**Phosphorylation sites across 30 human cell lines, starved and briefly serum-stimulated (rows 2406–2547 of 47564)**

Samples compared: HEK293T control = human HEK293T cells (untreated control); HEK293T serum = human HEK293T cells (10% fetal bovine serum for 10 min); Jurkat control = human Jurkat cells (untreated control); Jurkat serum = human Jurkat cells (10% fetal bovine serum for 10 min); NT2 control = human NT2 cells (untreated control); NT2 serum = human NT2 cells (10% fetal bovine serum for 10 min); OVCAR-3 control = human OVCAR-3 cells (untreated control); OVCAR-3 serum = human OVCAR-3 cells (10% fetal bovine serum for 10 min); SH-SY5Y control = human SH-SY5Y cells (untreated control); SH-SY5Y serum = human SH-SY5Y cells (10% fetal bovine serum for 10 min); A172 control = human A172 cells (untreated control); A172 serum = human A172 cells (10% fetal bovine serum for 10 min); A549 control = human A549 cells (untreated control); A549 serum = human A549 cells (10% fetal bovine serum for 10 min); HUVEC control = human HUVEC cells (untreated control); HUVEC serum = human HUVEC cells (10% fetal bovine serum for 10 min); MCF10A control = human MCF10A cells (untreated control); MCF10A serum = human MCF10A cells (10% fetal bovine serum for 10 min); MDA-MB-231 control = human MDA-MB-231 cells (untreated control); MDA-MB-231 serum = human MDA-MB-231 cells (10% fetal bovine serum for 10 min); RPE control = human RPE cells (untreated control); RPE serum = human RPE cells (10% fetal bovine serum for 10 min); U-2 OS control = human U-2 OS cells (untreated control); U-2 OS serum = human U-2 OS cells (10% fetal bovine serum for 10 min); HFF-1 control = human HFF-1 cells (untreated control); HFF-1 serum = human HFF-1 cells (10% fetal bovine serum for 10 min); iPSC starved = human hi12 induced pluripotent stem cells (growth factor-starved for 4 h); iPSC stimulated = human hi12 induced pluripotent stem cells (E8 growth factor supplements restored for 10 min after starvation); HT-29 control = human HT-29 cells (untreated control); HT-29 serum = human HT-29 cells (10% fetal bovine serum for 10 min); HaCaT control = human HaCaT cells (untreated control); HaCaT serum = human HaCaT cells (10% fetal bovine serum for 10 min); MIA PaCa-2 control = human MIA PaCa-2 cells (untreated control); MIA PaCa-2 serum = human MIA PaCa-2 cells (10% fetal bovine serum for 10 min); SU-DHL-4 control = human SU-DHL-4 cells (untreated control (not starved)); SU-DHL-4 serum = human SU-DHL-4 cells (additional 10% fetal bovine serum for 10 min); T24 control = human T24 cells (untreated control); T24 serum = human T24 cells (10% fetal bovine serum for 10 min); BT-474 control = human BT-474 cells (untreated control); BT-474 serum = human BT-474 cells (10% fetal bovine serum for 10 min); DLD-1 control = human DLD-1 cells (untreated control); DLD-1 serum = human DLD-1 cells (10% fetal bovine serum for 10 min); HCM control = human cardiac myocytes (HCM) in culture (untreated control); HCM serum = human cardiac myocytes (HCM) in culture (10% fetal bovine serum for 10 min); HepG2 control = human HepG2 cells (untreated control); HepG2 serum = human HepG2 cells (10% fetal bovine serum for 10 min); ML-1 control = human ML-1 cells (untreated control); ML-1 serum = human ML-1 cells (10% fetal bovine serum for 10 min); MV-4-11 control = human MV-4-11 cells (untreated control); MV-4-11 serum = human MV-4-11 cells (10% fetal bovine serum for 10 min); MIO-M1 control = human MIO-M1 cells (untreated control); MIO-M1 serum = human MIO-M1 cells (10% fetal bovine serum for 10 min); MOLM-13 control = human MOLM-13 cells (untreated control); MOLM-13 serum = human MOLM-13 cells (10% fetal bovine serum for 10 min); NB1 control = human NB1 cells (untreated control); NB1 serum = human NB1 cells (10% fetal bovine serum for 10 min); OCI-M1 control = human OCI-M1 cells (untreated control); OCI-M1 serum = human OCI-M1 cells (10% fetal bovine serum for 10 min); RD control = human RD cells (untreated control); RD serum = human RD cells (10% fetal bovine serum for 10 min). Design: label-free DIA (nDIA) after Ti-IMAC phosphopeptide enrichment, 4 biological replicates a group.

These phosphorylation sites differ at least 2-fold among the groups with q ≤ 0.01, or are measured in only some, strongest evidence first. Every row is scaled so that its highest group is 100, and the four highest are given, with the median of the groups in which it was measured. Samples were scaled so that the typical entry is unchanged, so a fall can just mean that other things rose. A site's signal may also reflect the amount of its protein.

MAP7D2 S273 [Q96T17]: HEK293T control (100), HEK293T serum (97), NB1 control (33), A549 control (27), median of 18 (12); ARHGEF18 T1345 [Q6ZSZ5]: HFF-1 serum (100), U-2 OS serum (42), OVCAR-3 serum (24), NB1 serum (19), median of 40 (2); MEX3D T510 [Q86XN8]: NT2 control (100), RD control (80), RD serum (70), A172 control (63), median of 56 (8); CCDC149 S384 [Q6ZUS6]: HCM serum (100), RPE serum (92), HFF-1 serum (56), MIO-M1 serum (50), median of 22 (7); FXR2 S566 [P51116]: MDA-MB-231 serum (100), A172 serum (70), MDA-MB-231 control (64), U-2 OS serum (50), median of 56 (8); TNS1 T1293 [Q9HBL0]: HUVEC serum (100), HUVEC control (98), HCM serum (56), HCM control (53), median of 16 (3); FGD4 S702 [Q96M96]: MCF10A control (100), MCF10A serum (94), HUVEC control (53), HUVEC serum (41), median of 48 (9); SPICE1 S640 [Q8N0Z3]: A172 control (100), A172 serum (75), BT-474 control (74), OVCAR-3 control (72), median of 48 (32); DMTN S96 [Q08495]: OCI-M1 serum (100), OCI-M1 control (51), A549 serum (25), U-2 OS serum (19), median of 38 (2).
KHSRP S480 [Q92945]: SU-DHL-4 control (100), SU-DHL-4 serum (84), HEK293T control (74), SH-SY5Y control (73), median of 54 (8); TASOR2 S444 [Q5VWN6]: HCM control (100), HFF-1 control (94), HCM serum (84), MIO-M1 control (58), median of 54 (28); NRIP1 S218 [P48552]: HepG2 serum (100), HepG2 control (96), NB1 control (53), NB1 serum (52), median of 36 (5); ZNF593 S40 [O00488]: SH-SY5Y control (100), SH-SY5Y serum (85), ML-1 control (57), ML-1 serum (56), median of 40 (5); FLNB S2307 [O75369]: HUVEC control (100), HUVEC serum (96), DLD-1 serum (10), T24 control (9), median of 36 (3); STIM2 S661 [Q9P246]: NB1 serum (100), NB1 control (94), MIO-M1 serum (36), NT2 control (33), median of 60 (9); SNX2 S185 [O60749]: MCF10A control (100), MCF10A serum (86), ML-1 control (62), ML-1 serum (59), median of 56 (4); ABLIM1 S669 [O14639]: U-2 OS control (100), U-2 OS serum (78), RPE control (50), HUVEC serum (46), median of 46 (14); SPRY1 S169 [O43609]: RD control (100), RD serum (93), HepG2 serum (23), HepG2 control (20), median of 32 (3).
SH3BP5L T13 [Q7L8J4]: NB1 control (100), BT-474 control (74), HaCaT control (72), RPE control (52), median of 52 (6); ZC3H14 S620 [Q6PJT7]: Jurkat serum (100), Jurkat control (89), MOLM-13 control (53), SU-DHL-4 control (42), median of 52 (3); WAPL S130 [Q7Z5K2]: MV-4-11 control (100), SH-SY5Y serum (93), MV-4-11 serum (91), HaCaT serum (86), median of 38 (17); TP73 S333 [O15350]: T24 control (100), T24 serum (47), HaCaT control (23), HaCaT serum (20), median of 28 (2); YJU2B S306 [P13994]: Jurkat serum (100), SU-DHL-4 control (93), OCI-M1 control (90), OCI-M1 serum (87), median of 58 (12); TRIM13 S275 [O60858]: MOLM-13 control (100), MOLM-13 serum (90), MV-4-11 serum (31), NB1 serum (26), median of 36 (2); LMNA S301 [P02545]: MCF10A control (100), MCF10A serum (84), MIO-M1 serum (81), MIO-M1 control (77), median of 54 (23); FMNL3 T95 [Q8IVF7]: HUVEC serum (100), MIO-M1 serum (93), HCM serum (76), RPE serum (72), median of 42 (18); MAP1A S1818 [P78559]: HFF-1 control (100), HFF-1 serum (83), HCM serum (70), HCM control (69), median of 42 (13).
VCL S288 [P18206]: RPE control (100), RPE serum (90), HFF-1 control (65), HCM control (60), median of 58 (24); ARHGAP32 S1585 [A7KAX9]: MIO-M1 serum (100), DLD-1 serum (79), BT-474 control (65), DLD-1 control (41), median of 48 (6); NEDD4L S475 [Q96PU5]: MCF10A serum (100), MCF10A control (100), BT-474 serum (68), MDA-MB-231 serum (68), median of 54 (9); RGPD2 S21 [P0DJD1]: SU-DHL-4 control (100), SU-DHL-4 serum (89), NT2 control (44), NT2 serum (33), median of 16 (6); ARHGEF7 S153 [Q14155]: HUVEC control (100), HUVEC serum (78), HCM serum (42), HCM control (35), median of 44 (<1); DOCK7 S24 [Q96N67]: HCM serum (100), HCM control (95), HFF-1 serum (81), RPE serum (33), median of 34 (6); TMED8 S63 [Q6PL24]: SU-DHL-4 control (100), SU-DHL-4 serum (95), Jurkat serum (66), Jurkat control (65), median of 56 (10); PTPRK S856 [Q15262]: HepG2 serum (100), HepG2 control (83), HFF-1 control (45), DLD-1 control (31), median of 52 (7); CDK11B S434 [P21127]: SU-DHL-4 control (100), SU-DHL-4 serum (79), Jurkat serum (79), Jurkat control (73), median of 30 (6).
MTDH S568 [Q86UE4]: Jurkat control (100), HaCaT control (92), OVCAR-3 control (85), MIA PaCa-2 control (69), median of 50 (4); ARFGAP3 S451 [Q9NP61]: HFF-1 serum (100), RPE serum (86), MCF10A serum (64), ML-1 serum (48), median of 48 (6); AFDN S1696 [P55196]: OVCAR-3 serum (100), RPE serum (85), OVCAR-3 control (77), HUVEC serum (66), median of 48 (25); RELT T223 [Q969Z4]: A172 serum (100), MDA-MB-231 serum (82), A172 control (73), MDA-MB-231 control (65), median of 46 (12); C8orf33 T19 [Q9H7E9]: HT-29 control (100), HT-29 serum (73), Jurkat serum (29), Jurkat control (27), median of 58 (14); TSHZ1 S830 [Q6ZSZ6]: HFF-1 serum (100), HFF-1 control (98), BT-474 serum (11), HCM serum (9), median of 32 (2); CCDC9 S376 [Q9Y3X0]: MIO-M1 control (100), HaCaT control (97), HT-29 control (93), HT-29 serum (86), median of 42 (40); SEC16A S595 [O15027]: BT-474 serum (100), BT-474 control (98), A172 serum (84), HFF-1 control (82), median of 56 (30); INKA2 S66 [Q9NTI7]: HCM serum (100), HCM control (86), HFF-1 serum (62), MCF10A serum (39), median of 46 (4).
OGFR S299 [Q9NZT2]: SU-DHL-4 serum (100), SU-DHL-4 control (84), HepG2 serum (73), HepG2 control (58), median of 24 (11); CDC42EP3 S89 [Q9UKI2]: HFF-1 serum (100), ML-1 serum (69), RPE serum (58), HFF-1 control (57), median of 54 (9); RAD23B S297 [P54727]: HFF-1 serum (100), HFF-1 control (73), RPE serum (51), MCF10A serum (27), median of 54 (5); TIMELESS S1149 [Q9UNS1]: Jurkat control (100), NT2 control (89), HEK293T control (77), NT2 serum (74), median of 58 (27); PKP4 S512 [Q99569]: HT-29 serum (100), HT-29 control (94), BT-474 serum (34), BT-474 control (28), median of 36 (5); PAWR S259 [Q96IZ0]: RPE serum (100), ML-1 serum (90), RPE control (87), NT2 serum (69), median of 36 (17); SH2D3A S180 [Q9BRG2]: HT-29 serum (100), HT-29 control (92), MCF10A control (82), HaCaT control (66), median of 32 (10); CCP110 S372 [O43303]: HFF-1 control (100), NB1 control (83), SH-SY5Y control (76), SH-SY5Y serum (73), median of 58 (33); RGL2 S409 [O15211]: HUVEC serum (100), NB1 serum (64), HUVEC control (61), NB1 control (52), median of 56 (10).
CPSF1 S766 [Q10570]: HepG2 control (100), MIA PaCa-2 control (90), HepG2 serum (89), MIA PaCa-2 serum (77), median of 54 (23); TMPO S67 [P42166]: Jurkat serum (100), OVCAR-3 serum (70), MDA-MB-231 serum (70), A549 serum (64), median of 60 (20); LARP6 S451 [Q9BRS8]: HCM control (100), HCM serum (88), HFF-1 serum (32), T24 serum (22), median of 44 (5); TMEM131 S1155 [Q92545]: HepG2 serum (100), HepG2 control (91), MCF10A control (84), ML-1 control (73), median of 54 (18); SHANK3 S1233 [Q9BYB0]: HUVEC serum (100), HUVEC control (46), NB1 control (<1), NB1 serum (<1), median of 20 (<1); PAG1 S229 [Q9NWQ8]: RD control (100), RD serum (80), MDA-MB-231 control (48), HCM control (43), median of 44 (4); AKAP1 S107 [Q92667]: HEK293T serum (100), OVCAR-3 serum (87), Jurkat control (70), A549 serum (68), median of 60 (14); ABLIM3 S282 [O94929]: HFF-1 control (100), HFF-1 serum (53), HCM control (37), HUVEC control (31), median of 26 (8); MAP2 T1649 [P11137]: RD control (100), RD serum (90), NB1 serum (76), NB1 control (71), median of 54 (9).
EPB41L3 S420 [Q9Y2J2]: ML-1 serum (100), ML-1 control (78), U-2 OS serum (43), RPE serum (40), median of 30 (13); CRIP2 S195 [P52943]: HUVEC control (100), HUVEC serum (81), OVCAR-3 serum (50), ML-1 serum (32), median of 38 (6); PA2G4 S2 [Q9UQ80]: Jurkat serum (100), SU-DHL-4 serum (84), Jurkat control (69), U-2 OS serum (68), median of 60 (6); AKAP10 S96 [O43572]: HCM serum (100), HCM control (92), MIO-M1 serum (68), HFF-1 serum (59), median of 60 (11); TENT4A S559 [Q5XG87]: T24 control (100), SH-SY5Y control (96), MIO-M1 control (93), SH-SY5Y serum (76), median of 58 (31); LMNA T3 [P02545]: HaCaT serum (100), HaCaT control (91), OVCAR-3 control (68), HT-29 serum (67), median of 38 (2); HMOX1 T252 [P09601]: HCM serum (100), A549 control (58), iPSC starved (55), A549 serum (48), median of 32 (5); HSPB1 S15 [P04792]: MCF10A serum (100), HUVEC serum (98), U-2 OS serum (95), HFF-1 serum (88), median of 58 (9); TNIP1 S627 [Q15025]: MCF10A control (100), MCF10A serum (93), T24 serum (46), RD control (34), median of 60 (10).
PLEKHA6 S197 [Q9Y2H5]: MCF10A serum (100), MCF10A control (83), RD control (46), HT-29 control (42), median of 40 (6); YAP1 T119 [P46937]: HCM control (100), HCM serum (80), BT-474 control (73), BT-474 serum (69), median of 44 (13); EYA3 T269 [Q99504]: NT2 control (100), NT2 serum (67), HEK293T control (44), OCI-M1 serum (39), median of 40 (19); CAMSAP3 S1048 [Q9P1Y5]: BT-474 serum (100), HepG2 serum (99), BT-474 control (98), HepG2 control (93), median of 34 (32); TFRC S24 [P02786]: ML-1 control (100), ML-1 serum (91), OVCAR-3 control (68), BT-474 control (65), median of 30 (11); SRSF4 S179 [Q08170]: SU-DHL-4 serum (100), SU-DHL-4 control (98), T24 control (67), HT-29 serum (32), median of 36 (10); RAI1 S1374 [Q7Z5J4]: A549 control (100), A549 serum (95), HaCaT control (78), MDA-MB-231 serum (70), median of 60 (39); ZMYND8 T746 [Q9ULU4]: NT2 control (100), iPSC stimulated (90), SU-DHL-4 control (79), NT2 serum (78), median of 52 (27); SEC16A S1356 [O15027]: BT-474 serum (100), BT-474 control (100), HCM serum (24), HCM control (19), median of 38 (6).
CAMSAP3 S1042 [Q9P1Y5]: OVCAR-3 control (100), HepG2 serum (97), HepG2 control (83), OVCAR-3 serum (61), median of 18 (21); MAP7 S202 [Q14244]: HT-29 control (100), HT-29 serum (97), BT-474 control (41), BT-474 serum (39), median of 28 (17); NOTCH2 S2115 [Q04721]: HCM control (100), HFF-1 control (65), MIO-M1 control (51), RPE control (48), median of 52 (12); PALLD S1104 [Q8WX93]: OVCAR-3 control (100), OVCAR-3 serum (65), T24 serum (58), MIA PaCa-2 control (57), median of 52 (14); MYO9B S1043 [Q13459]: MOLM-13 serum (100), MOLM-13 control (80), MV-4-11 serum (61), MV-4-11 control (53), median of 58 (5); LLGL2 S680 [Q6P1M3]: HT-29 control (100), HT-29 serum (92), HaCaT serum (69), OVCAR-3 control (64), median of 32 (11); JCAD S255 [Q9P266]: HFF-1 control (100), HUVEC control (95), HFF-1 serum (52), HUVEC serum (45), median of 24 (2); BBLN S82 [Q9BUW7]: HEK293T serum (100), HEK293T control (92), U-2 OS serum (73), iPSC stimulated (62), median of 48 (29); FER S427 [P16591]: OVCAR-3 control (100), HepG2 serum (92), HFF-1 serum (87), HepG2 control (71), median of 36 (13).
LIN9 S65 [Q5TKA1]: DLD-1 serum (100), U-2 OS serum (72), MV-4-11 serum (71), MV-4-11 control (70), median of 58 (17); RGL3 S569 [Q3MIN7]: HT-29 control (100), BT-474 control (67), HT-29 serum (67), OVCAR-3 control (28), median of 38 (2); MACF1 S5592 [Q9UPN3]: HUVEC serum (100), A172 serum (93), A172 control (83), RPE serum (76), median of 58 (23); ZNF318 S1267 [Q5VUA4]: SU-DHL-4 control (100), SU-DHL-4 serum (95), MIA PaCa-2 serum (36), MIA PaCa-2 control (36), median of 58 (8); FAM171A1 S849 [Q5VUB5]: HUVEC control (100), HUVEC serum (89), RPE control (77), HepG2 control (61), median of 50 (23); RBM15 S109 [Q96T37]: SU-DHL-4 control (100), SU-DHL-4 serum (97), HEK293T control (83), NT2 control (76), median of 46 (7); AKAP12 S286 [Q02952]: HCM serum (100), A549 serum (51), T24 serum (46), OVCAR-3 serum (25), median of 42 (6); CDK12 S685 [Q9NYV4]: iPSC stimulated (100), U-2 OS serum (87), MOLM-13 control (85), MOLM-13 serum (75), median of 58 (13); PEAK1 S1234 [Q9H792]: HFF-1 control (100), HFF-1 serum (79), HCM control (74), HCM serum (41), median of 46 (4).
INPP5F S940 [Q9Y2H2]: NB1 control (100), NB1 serum (96), A172 control (37), A172 serum (35), median of 58 (5); SLC4A7 S55 [Q9Y6M7]: HCM serum (100), HCM control (100), RPE serum (81), ML-1 serum (62), median of 60 (13); PHC1 S898 [P78364]: NT2 serum (100), NT2 control (93), iPSC stimulated (77), iPSC starved (63), median of 32 (2); TLN1 S1225 [Q9Y490]: HCM serum (100), HCM control (83), HUVEC control (52), HUVEC serum (42), median of 50 (8); TTC9 S15 [Q92623]: SU-DHL-4 serum (100), SU-DHL-4 control (89), RD control (60), BT-474 control (44), median of 36 (3); AFAP1 S265 [Q8N556]: HUVEC control (100), HCM serum (86), RPE serum (83), HUVEC serum (73), median of 44 (15); CASKIN2 S471 [Q8WXE0]: HFF-1 serum (100), OVCAR-3 control (81), NB1 serum (73), OVCAR-3 serum (70), median of 44 (18); SOX5 S21 [P35711]: HepG2 serum (100), HepG2 control (84), OVCAR-3 control (60), OVCAR-3 serum (49), median of 30 (7); CAV2 S36 [P51636]: HaCaT control (100), HaCaT serum (89), T24 serum (54), MIA PaCa-2 serum (49), median of 44 (9).
MCM4 S3 [P33991]: SU-DHL-4 control (100), SU-DHL-4 serum (98), HaCaT control (68), SH-SY5Y control (59), median of 46 (10); KSR1 S406 [Q8IVT5]: HUVEC control (100), HCM serum (88), HUVEC serum (86), HCM control (85), median of 58 (25); PLEKHG5 S193 [O94827]: RPE serum (100), MCF10A control (99), MCF10A serum (67), RPE control (58), median of 44 (3); CDC42EP3 S27 [Q9UKI2]: RPE serum (100), ML-1 serum (54), MOLM-13 serum (37), MOLM-13 control (37), median of 40 (6); SRCIN1 S987 [Q9C0H9]: BT-474 serum (100), BT-474 control (89), HepG2 serum (19), HepG2 control (19), median of 40 (4); CEP135 S696 [Q66GS9]: HFF-1 control (100), HFF-1 serum (64), HUVEC serum (62), HUVEC control (46), median of 30 (6); SLC16A1 S467 [P53985]: MCF10A control (100), NT2 control (84), MCF10A serum (84), NT2 serum (83), median of 58 (24); AMOTL1 S805 [Q8IY63]: HFF-1 control (100), RPE control (72), HCM control (65), HCM serum (52), median of 34 (17); PHACTR4 T226 [Q8IZ21]: NT2 serum (100), NT2 control (75), DLD-1 control (65), HepG2 control (60), median of 42 (13).
SYNE2 S4159 [Q8WXH0]: HaCaT control (100), HaCaT serum (74), HT-29 serum (70), BT-474 serum (67), median of 24 (13); ARHGEF1 S631 [Q92888]: SU-DHL-4 control (100), SU-DHL-4 serum (85), Jurkat serum (59), MOLM-13 serum (40), median of 34 (6); PRKCA S319 [P17252]: T24 serum (100), SH-SY5Y control (77), T24 control (76), Jurkat control (54), median of 38 (7); TLN2 S473 [Q9Y4G6]: ML-1 serum (100), MIO-M1 serum (90), MIO-M1 control (87), HCM control (76), median of 42 (18); HNRNPM S365 [P52272]: SU-DHL-4 control (100), SU-DHL-4 serum (78), MOLM-13 serum (65), MOLM-13 control (63), median of 50 (8); IARS1 S346 [P41252]: MCF10A control (100), MCF10A serum (86), ML-1 control (34), ML-1 serum (24), median of 48 (2); PLA2G4A T268 [P47712]: A549 control (100), A549 serum (82), OCI-M1 control (51), OCI-M1 serum (42), median of 24 (3); CCDC120 S331 [Q96HB5]: BT-474 control (100), BT-474 serum (97), HaCaT control (89), HT-29 serum (73), median of 42 (11); TUT7 T1414 [Q5VYS8]: SU-DHL-4 control (100), HaCaT control (87), SU-DHL-4 serum (59), HEK293T control (36), median of 26 (5).
RPS6KB1 T444 [P23443]: BT-474 serum (100), NB1 serum (63), MCF10A serum (48), ML-1 serum (45), median of 58 (8); PLEKHA7 T472 [Q6IQ23]: HaCaT serum (100), HaCaT control (92), HepG2 control (61), HepG2 serum (46), median of 32 (4); HNRNPA3 S43 [P51991]: OCI-M1 serum (100), OCI-M1 control (95), MOLM-13 serum (89), SU-DHL-4 serum (88), median of 60 (3); DNMT1 S732 [P26358]: SU-DHL-4 control (100), SU-DHL-4 serum (84), OCI-M1 control (40), OCI-M1 serum (39), median of 50 (5); ERBB2 S1151 [P04626]: BT-474 serum (100), BT-474 control (70), iPSC stimulated (9), iPSC starved (7), median of 30 (3); PIK3AP1 Y570 [Q6ZUJ8]: MV-4-11 control (100), MV-4-11 serum (78), MOLM-13 control (42), SU-DHL-4 control (25), median of 14 (4); SPRY4 S125 [Q9C004]: MIA PaCa-2 control (100), MIA PaCa-2 serum (97), NB1 control (42), RD serum (37), median of 54 (5); ADGRL1 T1173 [O94910]: NB1 control (100), NB1 serum (54), ML-1 control (13), BT-474 control (12), median of 42 (2); C1orf226 S249 [A1L170]: iPSC stimulated (100), MIA PaCa-2 control (88), iPSC starved (83), MIA PaCa-2 serum (77), median of 48 (18).
CHERP T819 [Q8IWX8]: HepG2 control (100), HepG2 serum (84), RD control (60), HUVEC control (56), median of 60 (17); IRS2 S391 [Q9Y4H2]: HT-29 serum (100), HT-29 control (93), HFF-1 control (82), ML-1 control (72), median of 56 (19); ZNF446 S137 [Q9NWS9]: A172 serum (100), A172 control (94), RPE serum (69), A549 serum (65), median of 60 (31); TRIM25 S100 [Q14258]: HT-29 control (100), HT-29 serum (89), ML-1 control (72), HaCaT control (67), median of 58 (26); DLGAP5 T329 [Q15398]: OVCAR-3 serum (100), MDA-MB-231 serum (85), HCM serum (81), iPSC stimulated (71), median of 60 (19); RAI1 T1068 [Q7Z5J4]: NB1 serum (100), MCF10A serum (85), A549 serum (82), HaCaT serum (78), median of 58 (15); SIPA1L2 S1244 [Q9P2F8]: OVCAR-3 serum (100), OVCAR-3 control (67), iPSC stimulated (51), NT2 serum (49), median of 36 (4).